**Endogenous peptides in the brain of db/db, db/+ and low- or high-fat-fed C57BL/6J mice, grouped by source protein**

Brains were heat-stabilized right after dissection to halt post-mortem protein breakdown. Naturally occurring peptides were then separated from intact proteins with a molecular-weight cut-off filter and identified without assuming any digestion enzyme, so each row sums the endogenous peptides from one precursor protein and does not measure that protein's abundance. Two models of obesity and diabetes were sampled: leptin-receptor-deficient db/db mice with lean heterozygous db/+ controls on the C57BL/KS background, and C57BL/6J mice fed a low-fat or a high-fat diet.

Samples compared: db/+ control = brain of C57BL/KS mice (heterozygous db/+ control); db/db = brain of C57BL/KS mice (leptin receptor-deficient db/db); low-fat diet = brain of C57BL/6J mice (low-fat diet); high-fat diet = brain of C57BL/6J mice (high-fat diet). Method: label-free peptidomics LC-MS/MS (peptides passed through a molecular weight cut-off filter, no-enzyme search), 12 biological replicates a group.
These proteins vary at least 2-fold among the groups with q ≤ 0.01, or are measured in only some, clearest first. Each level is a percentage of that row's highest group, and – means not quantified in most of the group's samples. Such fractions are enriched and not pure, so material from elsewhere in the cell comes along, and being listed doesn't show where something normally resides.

Hebp1 – Heme-binding protein 1 [Q9R257]  db/+ control = 100, db/db = 89, low-fat diet = 15, high-fat diet = 17
Glo1 – Lactoylglutathione lyase [Q9CPU0]  db/+ control = 100, db/db = 73, low-fat diet = 16, high-fat diet = 14
Mcpt4 – Mast cell protease 4 [P21812]  db/+ control = 58, db/db = 100, low-fat diet = 14, high-fat diet = 13
Cryab – Alpha-crystallin B chain [P23927]  db/+ control = 52, db/db = 18, low-fat diet = 100, high-fat diet = 95
Cd99l2 – CD99 antigen-like protein 2 [Q8BIF0]  db/+ control = 100, db/db = 63, low-fat diet = 14, high-fat diet = 17
Fxn – Frataxin, mitochondrial [O35943]  db/+ control = 100, db/db = 63, low-fat diet = 23, high-fat diet = 28
Tpp1 – Tripeptidyl-peptidase 1 [O89023]  db/+ control = 27, db/db = 28, low-fat diet = 100, high-fat diet = 100
Ctsa – Lysosomal protective protein [P16675]  db/+ control = 18, db/db = 50, low-fat diet = 100, high-fat diet = 95
Scarb2 – Lysosome membrane protein 2 [O35114]  db/+ control = 27, db/db = 62, low-fat diet = 81, high-fat diet = 100
Npy – Pro-neuropeptide Y [P57774]  db/+ control = 97, db/db = 100, low-fat diet = 37, high-fat diet = 39
Tmsb10 – Thymosin beta-10 [Q6ZWY8]  db/+ control = 86, db/db = 100, low-fat diet = 29, high-fat diet = 27
Bin1 – Myc box-dependent-interacting protein 1 [O08539]  db/+ control = 43, db/db = 24, low-fat diet = 100, high-fat diet = 80
Basp1 – Brain acid soluble protein 1 [Q91XV3]  db/+ control = 72, db/db = 100, low-fat diet = 23, high-fat diet = 22
Nefl – Neurofilament light polypeptide [P08551]  db/+ control = 41, db/db = 26, low-fat diet = 100, high-fat diet = 89
Marcks – Myristoylated alanine-rich C-kinase substrate [P26645]  db/+ control = 61, db/db = 100, low-fat diet = 12, high-fat diet = –
Naaa – N-acylethanolamine-hydrolyzing acid amidase [Q9D7V9]  db/+ control = 30, db/db = 66, low-fat diet = 93, high-fat diet = 100
Avp – Vasopressin-neurophysin 2-copeptin [P35455]  db/+ control = 64, db/db = 100, low-fat diet = 23, high-fat diet = 32
H4c1 – Histone H4 [P62806]  db/+ control = 68, db/db = 100, low-fat diet = 21, high-fat diet = 32
Ina – Alpha-internexin [P46660]  db/+ control = 27, db/db = 20, low-fat diet = 93, high-fat diet = 100
Tmsb4x – Thymosin beta-4 [P20065]  db/+ control = 93, db/db = 100, low-fat diet = 51, high-fat diet = 36
Hnrnpk – Heterogeneous nuclear ribonucleoprotein K [B2M1R6]  db/+ control = 100, db/db = 92, low-fat diet = 29, high-fat diet = 23
Lgals1 – Galectin-1 [P16045]  db/+ control = 43, db/db = 30, low-fat diet = 100, high-fat diet = 92
Sort1 – Sortilin [Q6PHU5]  db/+ control = 26, db/db = 43, low-fat diet = 59, high-fat diet = 100
Tubb4a – Tubulin beta-4A chain [Q9D6F9]  db/+ control = 39, db/db = 36, low-fat diet = 99, high-fat diet = 100
Mecp2 – Methyl-CpG-binding protein 2 [Q9Z2D6]  db/+ control = 80, db/db = 100, low-fat diet = 42, high-fat diet = 32
Gaa – Lysosomal alpha-glucosidase [P70699]  db/+ control = 30, db/db = 100, low-fat diet = 84, high-fat diet = 92
Rln3 – Relaxin-3 [Q8CHK2]  db/+ control = 53, db/db = 30, low-fat diet = 78, high-fat diet = 100
Ca2 – Carbonic anhydrase 2 [P00920]  db/+ control = 46, db/db = 36, low-fat diet = 65, high-fat diet = 100
Ndufa1 – NADH dehydrogenase [ubiquinone] 1 alpha subcomplex subunit 1 [O35683]  db/+ control = 49, db/db = 32, low-fat diet = 100, high-fat diet = 90
Fth1 – Ferritin heavy chain [P09528]  db/+ control = 49, db/db = 38, low-fat diet = 100, high-fat diet = 90
Gdap1 – Ganglioside-induced differentiation-associated protein 1 [O88741]  db/+ control = 88, db/db = 100, low-fat diet = 35, high-fat diet = 33
Aco2 – Aconitate hydratase, mitochondrial [Q99KI0]  db/+ control = 56, db/db = 31, low-fat diet = 100, high-fat diet = 78
Tmem65 – Transmembrane protein 65 [Q4VAE3]  db/+ control = 27, db/db = 28, low-fat diet = 100, high-fat diet = 68
Mdh1 – Malate dehydrogenase, cytoplasmic [P14152]  db/+ control = 42, db/db = 46, low-fat diet = 95, high-fat diet = 100
Nefm – Neurofilament medium polypeptide [P08553]  db/+ control = 48, db/db = 46, low-fat diet = 100, high-fat diet = 95
Ndrg1 – Protein NDRG1 [Q62433]  db/+ control = 69, db/db = 37, low-fat diet = 95, high-fat diet = 100
Slc32a1 – Vesicular inhibitory amino acid transporter [O35633]  db/+ control = 100, db/db = 44, low-fat diet = 40, high-fat diet = 71
Glrx5 – Glutaredoxin-related protein 5, mitochondrial [Q80Y14]  db/+ control = 100, db/db = 80, low-fat diet = 39, high-fat diet = 52
Dnajc5 – DnaJ homolog subfamily C member 5 [P60904]  db/+ control = 100, db/db = 68, low-fat diet = 40, high-fat diet = 55
Taco1 – Translational activator of cytochrome c oxidase 1 [Q8K0Z7]  db/+ control = 41, db/db = 42, low-fat diet = 100, high-fat diet = 57
Tlr9 – Toll-like receptor 9 [Q9EQU3]  db/+ control = 41, db/db = 61, low-fat diet = 84, high-fat diet = 100
Tm7sf3 – Transmembrane 7 superfamily member 3 [Q9CRG1]  db/+ control = 47, db/db = 64, low-fat diet = 96, high-fat diet = 100
Hsp90aa1 – Heat shock protein HSP 90-alpha [P07901]  db/+ control = 100, db/db = 46, low-fat diet = 95, high-fat diet = 66
Hcrt – Hypocretin neuropeptide precursor [O55241]  db/+ control = 100, db/db = 88, low-fat diet = 48, high-fat diet = 68

Most rows split by genetic background rather than by obesity. Peptides from Hebp1, Glo1, Cd99l2 and frataxin, and from the neuropeptide precursors of NPY and vasopressin, are higher in both C57BL/KS groups, while peptides from alpha-crystallin B, Tpp1, Ctsa and the neurofilament proteins Nefl and alpha-internexin are higher in both C57BL/6J groups. Strain differences, including sequence variants that change which peptides can be matched, may account for part of this, so effects of the leptin receptor or of diet are best read within each strain pair.